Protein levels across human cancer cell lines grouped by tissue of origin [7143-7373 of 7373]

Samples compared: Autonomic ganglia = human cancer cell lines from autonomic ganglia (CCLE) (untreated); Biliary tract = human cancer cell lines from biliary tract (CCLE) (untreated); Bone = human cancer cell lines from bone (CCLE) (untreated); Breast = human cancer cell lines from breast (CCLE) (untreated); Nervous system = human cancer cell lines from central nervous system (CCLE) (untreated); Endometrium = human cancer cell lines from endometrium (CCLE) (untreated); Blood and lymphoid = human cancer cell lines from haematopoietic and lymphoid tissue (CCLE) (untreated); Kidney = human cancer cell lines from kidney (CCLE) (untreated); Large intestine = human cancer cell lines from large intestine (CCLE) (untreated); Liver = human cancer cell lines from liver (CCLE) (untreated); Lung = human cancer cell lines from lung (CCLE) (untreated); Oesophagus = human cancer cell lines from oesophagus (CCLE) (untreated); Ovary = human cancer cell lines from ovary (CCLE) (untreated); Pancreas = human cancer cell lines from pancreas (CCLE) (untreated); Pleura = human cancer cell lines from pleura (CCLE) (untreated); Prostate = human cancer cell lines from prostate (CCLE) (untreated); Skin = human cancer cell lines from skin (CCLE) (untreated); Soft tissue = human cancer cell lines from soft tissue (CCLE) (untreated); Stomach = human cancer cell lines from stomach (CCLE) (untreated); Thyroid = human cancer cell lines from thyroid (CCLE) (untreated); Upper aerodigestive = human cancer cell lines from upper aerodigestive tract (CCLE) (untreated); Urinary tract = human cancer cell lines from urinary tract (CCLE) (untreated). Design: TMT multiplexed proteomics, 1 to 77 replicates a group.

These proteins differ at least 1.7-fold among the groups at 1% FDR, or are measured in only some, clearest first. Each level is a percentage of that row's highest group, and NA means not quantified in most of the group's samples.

Symbol	Autonomic ganglia	Biliary tract	Bone	Breast	Nervous system	Endometrium	Blood and lymphoid	Kidney	Large intestine	Liver	Lung	Oesophagus	Ovary	Pancreas	Pleura	Prostate	Skin	Soft tissue	Stomach	Thyroid	Upper aerodigestive	Urinary tract
PDCL3	55	54	98	66	71	86	73	95	67	62	76	57	62	53	94	74	82	100	64	52	46	75
AP3S1	59	54	51	67	74	66	68	83	68	64	57	52	54	58	100	59	71	80	66	78	47	60
XRN2	57	100	50	50	57	50	44	48	50	62	54	63	51	53	78	57	54	60	51	90	69	69
MRPL39	91	84	100	70	62	83	61	57	76	73	75	93	74	86	65	80	72	78	63	72	84	83
RERE	72	57	100	58	57	62	96	57	62	67	68	74	62	63	51	69	71	75	59	48	70	76
CALCOCO2	65	51	74	77	83	49	80	70	73	66	62	62	62	97	79	100	67	62	81	66	61	59
TRIM11	64	83	57	75	79	65	58	63	57	62	64	82	89	71	75	68	71	65	63	63	85	100
CDK11A	81	64	96	73	72	100	81	63	79	84	81	90	80	85	65	77	72	81	94	54	89	84
H2AX	82	55	92	82	75	81	91	67	94	88	79	85	81	83	50	74	66	84	100	84	95	90
SGF29	97	92	100	82	83	97	99	60	83	98	86	89	80	83	51	86	80	67	78	73	78	89
XPO7	60	67	78	84	78	57	100	90	94	76	76	67	76	65	100	84	89	99	99	97	58	64
SON	78	100	78	75	70	85	74	55	68	73	69	92	74	72	57	100	63	70	71	57	84	78
IP6K1	73	47	73	75	100	78	76	62	82	71	81	77	81	80	67	98	88	74	91	93	59	88
PPP2CB	80	70	100	59	61	79	59	84	70	62	60	66	67	51	64	90	78	65	74	53	48	54
UTP18	70	83	70	58	52	75	67	49	65	70	69	78	68	61	100	64	65	85	66	65	79	56
NAPG	80	54	97	95	75	65	100	63	91	60	77	67	69	74	54	98	88	55	93	66	69	71
DEK	53	67	63	69	67	73	75	64	67	62	68	77	78	67	59	56	52	59	71	100	78	83
MARK1	72	99	57	100	74	78	82	81	88	67	88	92	83	95	94	91	73	80	92	98	99	91
NOP9	70	66	73	78	64	74	60	55	83	84	79	98	81	79	90	67	69	84	91	95	100	84
DXO	65	52	79	67	69	77	79	70	67	75	100	49	81	79	55	66	75	71	66	55	48	59
SFR1	NA	45	60	52	69	73	79	57	95	53	NA	NA	NA	68	77	100	NA	73	59	63	NA	62
SDAD1	60	100	57	61	67	69	48	65	67	65	69	72	76	64	100	50	82	69	58	67	80	68
PEX11B	73	100	57	69	62	57	63	56	83	55	67	45	66	75	53	57	61	66	80	59	79	59
MAVS	64	77	83	65	100	65	53	50	62	82	54	71	59	72	55	75	67	60	75	79	63	91
EIF3M	58	68	50	60	75	53	73	87	70	75	68	72	70	68	88	63	74	78	78	100	70	66
SRP54	71	61	48	75	65	53	77	55	67	63	66	53	68	65	88	66	68	69	75	100	63	60
ORC6	100	64	92	60	59	88	90	50	72	67	70	86	59	66	NA	56	70	97	55	54	61	50
OTUD7B	82	74	67	82	75	71	49	71	70	61	68	68	64	67	58	92	100	69	73	49	71	64
ATL2	53	59	72	82	82	86	55	63	68	87	74	88	78	76	75	73	68	100	75	58	89	65
ZKSCAN1	78	63	96	79	80	76	87	58	100	66	73	80	70	62	49	70	95	70	94	47	74	77
PIGH	69	NA	66	72	95	74	52	78	67	65	72	80	72	68	52	72	76	67	58	64	100	75
THAP11	NA	62	100	58	57	70	76	50	64	77	73	75	67	68	46	98	70	64	63	68	84	82
BAZ2A	57	100	88	66	66	76	63	70	75	78	75	87	81	87	73	57	73	60	67	49	100	80
AIFM1	62	100	53	70	60	74	52	50	63	77	67	56	62	59	47	94	68	59	65	54	62	50
MRPS28	100	86	94	68	50	96	71	56	78	81	74	96	79	76	63	91	74	67	55	60	86	67
DDX10	45	81	66	51	50	66	53	55	60	65	66	61	72	75	100	45	57	66	62	71	56	47
RXYLT1	NA	NA	83	73	NA	64	NA	76	72	NA	86	100	69	68	58	97	77	69	48	NA	74	65
MRPL3	61	100	75	68	70	63	49	69	76	77	76	73	73	80	73	65	71	74	74	94	78	71
DCAF13	61	89	87	63	60	91	66	53	70	74	73	83	82	71	100	71	70	85	77	79	84	78
NEPRO	54	76	69	63	76	76	64	75	70	73	74	85	76	76	89	61	92	79	74	56	100	87
NT5C3B	73	86	68	63	70	87	89	98	74	78	72	46	57	77	80	98	79	100	64	88	58	49
WDR35	NA	NA	74	53	NA	74	NA	85	75	59	72	47	NA	NA	NA	69	85	100	52	NA	61	NA
FUOM	NA	NA	NA	NA	NA	NA	NA	NA	NA	NA	NA	NA	NA	NA	53	NA	NA	56	NA	100	NA	NA
TRAPPC12	62	79	62	78	78	69	84	70	66	69	76	62	68	64	100	61	74	68	79	86	57	75
KATNB1	100	91	89	72	69	72	90	82	68	70	73	65	79	53	82	64	80	65	55	90	55	69
GORASP2	65	48	67	77	64	71	100	73	86	80	74	63	67	90	66	70	67	68	83	67	76	72
PDCL	70	48	100	76	80	75	100	79	68	72	75	58	68	70	87	95	69	70	61	57	57	71
RPP30	82	89	84	73	70	76	55	57	69	77	76	77	77	72	100	76	73	76	74	82	82	75
PLEKHA8	NA	100	88	NA	90	90	55	NA	NA	81	NA	NA	66	NA	49	NA	NA	77	NA	NA	97	69
NOL7	90	100	62	62	51	83	83	58	78	82	74	85	81	77	85	84	68	63	76	72	81	68
AFG2B	100	63	79	65	54	79	85	75	71	61	75	71	61	55	87	74	72	80	62	83	57	62
MRPS26	73	100	57	67	62	76	50	55	69	70	68	79	72	72	64	72	70	68	61	91	75	58
C7orf25	76	75	61	75	85	71	67	78	58	55	79	79	65	56	51	90	100	66	72	80	59	68
HEATR6	51	NA	61	81	100	63	81	89	56	74	78	50	60	53	100	56	71	75	48	93	62	50
GPN1	NA	55	61	72	74	72	94	96	78	70	73	54	70	58	100	52	71	88	88	88	52	63
EPN1	84	65	76	77	100	74	67	95	55	75	71	61	81	70	66	53	74	82	73	79	63	64
KPNA2	84	75	94	92	100	98	91	75	65	92	84	87	72	74	89	77	92	90	52	65	63	93
NCAPG	52	50	69	68	74	61	91	68	62	65	72	64	54	54	81	50	75	67	62	100	63	66
ATPSCKMT	NA	66	NA	NA	NA	NA	NA	NA	74	NA	100	NA	59	NA	NA	NA	NA	NA	NA	48	NA	NA
RCC1L	72	100	77	53	61	78	66	69	67	83	71	81	67	73	65	82	67	78	58	58	71	63
TRMT13	58	NA	60	47	52	61	76	48	72	67	57	49	59	55	100	75	63	68	59	59	51	48
DNAH3	69	NA	NA	100	73	NA	NA	NA	82	NA	96	79	56	77	NA	70	81	74	NA	50	NA	NA
EIF4A1	50	49	54	55	62	49	59	73	54	65	56	46	52	49	100	62	67	64	55	92	47	48
C3orf38	100	52	75	76	70	73	93	67	83	72	70	69	82	78	53	83	64	76	68	60	72	78
PPM1D	NA	NA	100	NA	NA	NA	NA	NA	NA	NA	NA	NA	NA	NA	51	57	NA	85	NA	58	NA	NA
CSNK2A2	74	100	62	74	96	70	71	90	78	77	81	80	86	74	100	47	82	80	74	85	99	78
STX17	99	54	69	69	70	78	66	48	76	64	70	98	70	75	51	100	55	58	63	79	84	66
TRAF5	NA	NA	NA	NA	NA	NA	NA	NA	100	NA	NA	NA	NA	NA	NA	NA	NA	NA	NA	57	NA	NA
GPS1	52	58	48	66	71	55	60	70	57	58	64	54	64	58	100	60	68	70	55	84	58	58
ALG3	80	73	48	63	84	72	46	69	71	62	64	77	75	62	55	66	72	60	61	100	80	65
UBLCP1	69	72	47	58	68	50	76	76	64	56	68	50	70	63	100	46	69	79	64	94	47	63
RPL32	50	72	66	70	74	56	79	93	68	69	73	60	70	66	100	66	80	79	84	99	81	68
RANBP10	86	62	66	76	57	100	86	68	70	63	73	89	75	68	79	84	82	67	70	57	91	88
THG1L	69	99	76	59	57	54	73	70	78	59	66	72	73	60	91	47	59	82	100	95	65	49
EXOSC3	100	60	77	58	57	70	63	52	67	73	68	70	68	61	68	66	60	75	67	64	78	64
AGTPBP1	72	NA	84	59	57	89	100	96	66	70	67	62	92	46	72	58	77	73	65	81	46	54
MRTFB	84	49	81	87	79	78	100	83	82	56	69	83	58	64	46	74	68	74	76	56	63	93
DVL3	72	73	88	87	72	88	71	100	76	68	69	92	76	69	51	68	61	81	74	51	76	69
GPSM2	77	60	100	87	95	76	57	76	97	62	71	64	66	78	66	57	64	93	81	94	87	91
LSS	76	88	73	90	100	59	60	59	73	80	65	62	66	56	93	73	61	74	59	86	71	68
TFB1M	63	88	62	50	69	61	46	52	63	75	60	54	58	66	100	60	66	62	46	94	58	54
ARL8B	56	88	73	79	100	59	65	76	61	65	60	55	64	66	99	60	82	69	65	83	79	64
TUBB4B	81	49	95	81	70	72	100	94	86	72	77	75	72	67	87	76	85	89	89	94	69	76
TBC1D10B	65	71	58	84	100	63	71	93	78	69	69	70	81	77	74	63	68	58	80	99	73	69
LAMTOR1	51	82	78	76	82	77	64	80	76	70	73	75	81	84	100	72	82	71	89	48	90	71
SNRNP200	50	100	79	79	95	87	66	76	82	88	86	95	85	79	85	73	73	96	85	85	98	91
NKTR	53	100	64	68	79	72	78	56	65	73	70	90	74	62	60	92	63	64	70	56	82	82
UFD1	100	53	79	73	86	67	69	79	61	60	73	66	64	67	71	76	76	68	54	66	58	64
PRPF31	65	100	80	68	67	83	56	62	68	74	71	72	72	70	89	59	59	88	67	60	69	82
TBP	89	100	81	60	54	70	67	48	57	69	66	74	59	70	52	53	61	74	70	60	73	75
TMEM109	100	70	64	69	100	63	58	79	54	80	63	67	75	66	92	50	70	68	59	83	83	98
EXOC8	48	75	51	69	70	62	71	71	71	64	67	64	66	62	82	52	71	57	76	100	57	65
TMEM126A	51	64	58	65	69	49	66	56	71	63	72	68	71	83	100	66	70	61	81	78	69	62
TNPO2	61	57	71	94	66	58	87	92	67	63	62	59	67	57	58	100	76	70	70	75	62	62
STRAP	90	54	69	63	65	75	100	81	64	62	71	73	61	59	76	64	75	65	61	59	57	66
ZNF250	87	48	65	NA	55	82	100	NA	NA	NA	NA	NA	NA	NA	66	NA	NA	69	93	66	NA	NA
LCMT1	100	67	68	94	65	69	92	91	75	67	77	69	76	62	77	82	79	91	69	79	51	80
CUL3	48	100	61	79	76	62	68	85	86	77	78	65	81	74	89	60	74	94	87	67	67	59
NDUFB5	71	87	63	75	100	77	57	57	72	68	69	75	76	76	95	78	82	72	69	87	97	69
LYAR	100	51	50	49	56	68	90	61	68	60	75	72	73	72	86	67	72	69	76	72	77	56
CCNY	50	63	59	69	71	74	55	79	74	67	62	67	86	70	86	54	47	83	60	100	95	52
MT-ND1	NA	56	68	77	88	56	55	62	63	74	73	78	83	62	100	64	92	74	65	78	77	64
RRP12	52	100	51	59	61	69	58	81	77	89	75	76	78	67	87	58	76	83	74	60	82	57
XPNPEP3	85	82	67	75	56	100	51	71	54	71	60	65	65	71	51	55	59	84	49	51	76	51
USP13	77	58	94	73	87	82	100	84	63	67	83	61	76	58	82	80	81	94	53	72	60	86
NSDHL	81	90	83	87	97	71	55	76	79	97	82	80	91	85	96	69	67	76	67	89	100	96
POMT1	61	58	NA	68	100	47	NA	NA	51	NA	72	57	65	NA	48	53	59	59	NA	NA	69	NA
PLLP	NA	NA	NA	NA	NA	NA	NA	NA	NA	NA	NA	NA	NA	NA	NA	NA	NA	NA	NA	55	NA	100
UFL1	53	78	64	76	100	64	58	77	81	61	76	81	74	81	76	52	69	71	88	89	88	89
EIF2AK3	56	76	61	74	77	94	59	100	63	84	69	55	81	66	70	71	66	86	69	49	70	70
NOP16	97	59	96	60	49	73	73	62	72	68	70	100	78	65	65	63	76	73	67	57	92	62
RUFY3	89	51	72	74	94	67	98	90	66	67	66	70	59	66	69	83	75	100	64	54	58	60
PHF1	94	60	76	70	92	64	52	63	49	68	68	64	70	100	64	64	64	58	54	91	70	84
GTF2H3	62	95	66	66	76	73	58	81	67	92	77	87	71	89	85	55	79	97	71	100	92	80
PCYT1B	71	61	60	77	96	56	100	85	92	66	62	74	64	73	90	71	69	70	62	54	57	49
FBXL19	NA	NA	73	96	55	76	91	78	80	64	70	82	89	NA	NA	73	67	75	90	55	68	100
KIF3C	NA	100	72	74	86	70	51	89	71	62	67	69	75	69	94	58	86	75	61	90	64	71
ZNF292	86	NA	100	70	85	91	84	71	67	81	78	94	81	65	54	58	62	78	65	86	84	85
PSMD7	100	61	63	65	72	66	75	79	70	67	72	66	59	65	87	57	75	76	70	74	65	63
AMMECR1	NA	66	54	81	66	65	100	84	75	69	65	88	69	56	48	59	80	68	77	NA	60	74
CDK13	94	100	79	66	71	74	73	59	70	67	71	89	71	71	62	78	70	63	70	50	85	74
RAB8A	50	100	60	75	88	65	68	83	67	71	66	57	78	69	79	65	65	76	78	94	75	75
NDUFA10	66	87	100	61	65	72	49	57	62	66	65	82	68	64	75	73	67	61	62	64	72	56
ATXN3	55	66	91	76	60	59	100	56	80	58	77	64	69	63	76	68	62	92	66	90	64	66
RPS6	51	68	70	68	77	61	77	83	72	74	72	67	71	65	85	59	80	95	81	100	79	64
MTIF2	59	81	61	60	63	66	49	55	69	68	70	65	64	66	100	57	69	56	57	64	68	53
CSTF3	54	100	76	79	79	84	68	62	81	86	82	80	85	82	75	72	69	95	80	97	95	84
SREK1	61	83	100	82	76	86	97	62	84	77	81	86	84	80	56	90	73	82	77	61	93	90
RRS1	73	62	77	69	54	97	65	70	65	81	76	83	70	79	68	59	78	85	67	69	100	74
MTREX	56	100	73	64	75	81	64	73	72	85	80	82	82	80	89	62	68	91	83	85	94	82
PATL1	63	52	75	86	71	75	98	100	87	80	71	79	72	73	84	68	75	78	84	92	83	88
PSMD1	52	66	50	66	85	63	65	70	66	68	71	59	65	63	99	54	71	83	74	100	64	67
ZC3H12A	NA	NA	85	NA	NA	NA	NA	NA	NA	NA	NA	NA	NA	NA	NA	56	NA	95	NA	100	NA	NA
RABGGTB	68	48	65	75	71	63	95	85	78	76	70	61	74	63	96	62	100	85	68	77	70	69
VPS36	64	71	80	69	63	69	90	100	94	85	81	74	85	73	82	67	97	77	92	78	55	63
ZBTB34	NA	NA	100	NA	NA	NA	NA	NA	NA	NA	NA	NA	80	NA	NA	NA	NA	94	53	NA	74	NA
XPO6	NA	NA	56	69	70	67	77	90	69	58	66	64	71	68	100	53	74	55	70	81	65	57
RAB43	82	82	76	75	100	72	48	68	80	82	63	74	88	83	53	57	73	69	83	97	94	95
PSMD6	62	68	54	72	98	67	73	83	77	71	77	70	76	72	100	65	82	83	81	96	72	67
RPL36	59	54	71	71	73	58	77	100	70	72	71	66	75	69	81	60	81	95	90	91	75	72
HMGCL	76	98	86	59	100	73	50	79	81	72	72	56	67	79	67	80	61	69	70	79	74	63
STARD7	65	75	100	72	75	85	88	58	86	91	87	90	72	86	84	93	90	85	58	59	72	78
ANAPC2	50	80	67	69	78	63	72	84	81	88	75	70	75	83	100	63	73	80	79	97	82	76
TYW5	75	NA	79	79	62	83	70	79	89	80	82	77	79	81	100	70	84	96	79	88	65	52
RPTOR	79	84	67	68	70	51	72	83	67	62	67	67	67	67	100	56	76	64	63	82	68	54
SIN3A	52	100	82	70	77	71	73	55	77	84	78	93	82	76	57	71	65	74	78	81	91	82
FTSJ3	95	98	75	57	63	64	54	68	58	81	75	79	72	64	100	61	80	75	65	69	73	60
TMEM177	67	NA	60	70	65	93	69	70	100	90	83	80	97	94	56	80	98	91	78	62	81	65
PPP1R12C	49	80	68	79	89	70	79	92	65	75	72	58	80	72	100	81	80	67	70	89	55	84
TYRO3	63	NA	NA	NA	NA	NA	NA	55	NA	NA	NA	NA	NA	NA	59	NA	NA	73	NA	100	NA	NA
PMPCB	86	100	81	57	52	71	52	52	65	75	62	73	65	62	58	74	62	69	64	61	72	53
USP14	80	63	88	80	72	85	97	80	75	67	80	62	75	64	100	81	70	81	87	84	50	80
PWP1	71	71	78	73	58	100	93	76	59	86	72	90	82	62	77	74	70	72	57	55	71	90
RAP1A	53	96	80	84	99	82	90	94	73	86	85	90	86	91	100	62	76	83	94	90	100	85
PHKA1	80	NA	50	94	96	77	87	82	79	68	95	58	69	79	73	88	64	100	69	63	75	49
C2orf69	58	100	61	64	64	85	54	61	81	68	70	56	61	63	55	51	71	94	78	74	60	60
SAMM50	63	100	76	74	84	81	57	71	81	87	79	74	80	79	95	71	85	92	76	74	77	61
NME7	91	58	69	56	69	58	63	100	57	51	63	56	50	60	73	53	58	57	52	84	51	58
CEBPZ	65	100	74	61	55	68	56	55	63	77	70	78	75	61	94	62	68	81	63	63	84	55
EPC2	83	78	100	75	77	91	88	51	97	85	83	96	89	86	57	77	81	95	73	64	83	95
SUPT5H	53	100	72	76	66	93	77	68	71	90	80	82	86	80	56	62	76	81	72	66	77	76
CEP89	NA	81	90	78	100	96	64	99	70	69	69	76	61	55	63	54	NA	100	65	66	63	76
ORC3	58	91	79	61	74	77	68	61	64	81	75	70	80	64	55	58	58	95	67	100	70	69
PES1	53	75	52	60	62	71	55	68	68	73	64	66	71	57	100	59	73	75	69	73	77	57
GTF3C3	71	100	69	64	70	72	55	57	66	70	68	75	75	69	64	58	64	89	61	62	76	58
KCTD9	87	54	99	67	98	66	100	91	63	65	75	90	68	69	64	77	71	73	80	76	73	74
RNF34	100	61	72	67	66	86	96	54	75	73	74	79	67	69	71	87	76	66	65	53	56	61
NDUFA13	66	100	75	65	75	68	53	52	67	72	71	78	69	65	75	83	79	70	61	69	76	62
NDUFB4	77	81	76	75	79	65	53	58	72	73	70	69	71	72	98	85	83	60	71	100	85	64
ADAM28	72	NA	52	NA	NA	NA	NA	NA	NA	NA	NA	100	NA	NA	NA	NA	NA	72	NA	NA	NA	88
MORC3	61	100	61	57	67	61	70	54	60	57	64	76	61	73	51	78	71	71	60	95	84	86
PTRH1	91	61	56	62	58	58	53	53	96	81	67	81	66	82	95	63	69	50	56	69	100	54
API5	54	100	65	67	74	83	61	68	82	68	69	74	75	73	77	63	63	69	82	71	78	73
LDLRAP1	50	87	57	78	86	67	77	66	75	57	67	70	59	69	68	51	99	97	86	100	76	68
SMARCAL1	57	86	55	67	65	56	83	92	77	84	72	61	79	80	100	64	78	85	74	64	61	63
PAPOLA	51	99	78	86	65	76	100	78	84	84	83	69	84	71	99	77	79	88	87	87	73	78
SCAF1	100	57	96	77	62	80	78	65	65	80	81	95	71	73	58	86	65	67	64	58	90	82
DARS1	58	82	58	75	70	72	92	95	81	77	76	80	79	70	83	57	75	86	88	100	67	69
TOMM6	83	72	100	78	57	92	89	61	68	81	82	88	80	66	55	87	65	76	74	61	72	74
PTPN9	NA	83	56	72	87	63	60	97	75	68	70	62	70	81	100	65	93	69	70	91	79	83
FER1L4	66	NA	NA	75	NA	80	53	62	66	65	68	100	68	91	NA	NA	64	62	71	77	81	76
CDAN1	NA	NA	55	72	78	66	100	78	72	65	71	57	63	NA	59	72	62	60	62	83	60	NA
MRPL16	63	84	65	69	72	62	53	72	75	76	76	72	75	76	70	81	73	76	68	100	74	69
VPS13A	55	68	62	77	100	59	59	90	75	81	77	66	90	72	91	73	63	71	84	93	94	78
EIF4E2	73	64	57	69	88	69	71	89	79	72	74	63	68	66	81	59	76	100	82	86	57	61
VTI1A	85	81	73	64	90	70	67	84	81	76	76	74	64	84	64	61	69	77	78	52	100	80
TNRC6A	87	65	100	61	70	56	84	69	61	66	68	76	55	62	64	59	60	100	70	54	72	76
PRPF6	52	92	65	76	89	82	75	63	85	82	79	90	89	86	78	63	67	85	82	86	100	89
NR2C2	61	70	91	75	100	74	76	60	68	70	72	81	82	72	68	57	77	78	73	91	83	86
AHCY	81	72	79	87	64	77	94	100	88	97	80	77	76	78	82	94	95	100	90	80	56	63
DCAF11	55	76	78	100	86	85	75	57	87	75	79	70	70	75	83	77	68	80	85	85	82	74
SRGAP3	NA	NA	53	83	NA	NA	NA	NA	66	NA	73	69	65	100	NA	NA	68	65	56	78	71	NA
VPS29	68	69	60	71	81	72	69	95	85	69	73	57	79	74	100	69	71	68	75	73	56	75
CKAP5	68	64	60	78	95	53	84	83	73	77	70	66	68	65	91	56	72	75	100	86	71	90
TRMT10A	NA	64	52	80	67	78	97	75	89	73	83	74	80	51	51	94	68	75	100	NA	56	65
MEN1	73	92	77	83	72	77	76	64	69	83	83	92	84	85	78	56	62	90	84	100	70	82
XPO5	54	72	82	83	73	73	91	81	74	89	88	66	86	57	74	63	85	81	100	90	56	56
NSF	63	100	64	69	90	69	68	65	73	70	73	56	65	71	72	73	71	75	74	89	58	55
KMT5C	NA	NA	NA	NA	NA	NA	NA	NA	NA	90	75	NA	NA	NA	NA	58	NA	58	100	NA	81	NA
NDRG3	88	63	59	75	71	60	100	84	78	79	76	68	62	66	69	95	75	92	90	52	59	81
MRPS23	100	68	73	63	52	93	63	54	70	78	72	87	78	80	65	90	67	76	60	67	85	58
MED29	69	73	84	74	68	89	100	66	76	67	84	84	84	86	52	93	70	71	81	60	80	90
C2CD5	55	100	70	85	76	78	87	66	98	91	81	87	86	89	92	81	68	84	82	89	69	72
SLTM	89	60	86	84	62	87	90	68	79	78	80	86	86	85	54	87	71	70	78	67	100	99
CSNK2B	63	100	73	59	63	78	69	62	54	66	67	73	60	64	64	71	61	61	58	63	69	75
SUPT20H	91	68	100	68	67	95	71	60	79	68	71	85	71	83	53	81	74	76	73	57	80	83
RBBP5	69	81	100	75	72	78	61	63	70	81	77	73	74	67	55	74	69	83	69	66	70	81
HDGFL2	82	57	82	72	64	83	88	65	73	70	73	71	74	72	66	100	65	88	64	58	59	85
NDUFB10	94	65	100	69	68	76	64	56	69	69	68	88	70	64	77	97	78	73	52	81	91	63
NDUFS8	88	66	96	69	66	83	96	56	74	70	74	91	72	78	63	100	75	58	72	53	84	68
CHUK	63	67	65	84	98	70	100	95	84	89	85	57	74	63	87	62	86	75	100	80	68	67
TARBP1	NA	67	53	70	57	54	80	65	77	67	61	67	58	76	70	53	69	74	93	100	62	57
MCL1	75	NA	60	83	83	80	56	58	59	74	74	75	83	77	80	100	75	73	68	61	100	96
TRIM28	80	83	70	78	60	93	86	53	72	77	73	70	81	63	71	100	67	78	90	59	60	83
DDX6	57	86	71	92	81	70	90	100	87	95	75	72	70	79	76	62	81	91	94	92	71	75
CAMLG	86	88	100	82	87	83	56	71	73	70	87	60	77	74	59	87	75	69	64	87	71	68
RSBN1	61	80	100	64	62	88	68	58	66	61	70	81	71	62	59	76	59	79	69	64	85	80
TSG101	94	58	71	71	70	59	72	79	80	67	67	62	60	76	91	72	70	69	75	100	56	70
TTC9C	69	80	85	80	60	66	100	70	69	66	70	56	70	73	68	84	71	72	72	60	59	76
CHM	100	57	66	81	69	68	65	95	73	74	77	64	76	78	84	64	88	81	59	86	55	73
CIT	58	100	68	67	91	66	57	65	61	59	65	78	58	76	61	54	88	73	64	75	64	84
CDC27	58	100	69	60	79	63	68	64	66	75	69	70	73	74	73	57	85	69	68	88	76	68
RALGAPA1	58	58	74	91	72	64	68	58	77	73	86	75	76	80	83	100	68	60	75	80	73	64
RTTN	NA	NA	NA	69	NA	NA	NA	NA	NA	NA	100	55	NA	NA	NA	NA	88	76	NA	NA	63	NA
BLZF1	100	NA	76	89	79	74	56	71	66	76	75	87	88	96	72	94	70	59	85	82	88	90
UCK1	100	81	97	86	77	78	87	68	78	92	86	71	74	69	94	88	84	89	75	92	56	72
R3HDM2	62	NA	100	63	77	56	94	71	68	75	67	75	62	87	78	87	81	78	67	92	59	78
AKAP9	57	76	100	71	87	69	68	72	75	74	75	81	68	68	59	68	77	72	74	70	59	62
TTC14	57	86	84	83	100	97	69	73	81	76	78	99	87	86	61	73	83	71	60	60	92	90
LEPROTL1	79	NA	NA	NA	NA	NA	NA	99	NA	57	NA	NA	NA	NA	NA	NA	100	79	NA	65	NA	NA
N4BP1	98	71	83	85	75	65	91	57	88	65	75	84	75	76	100	68	84	76	77	88	85	94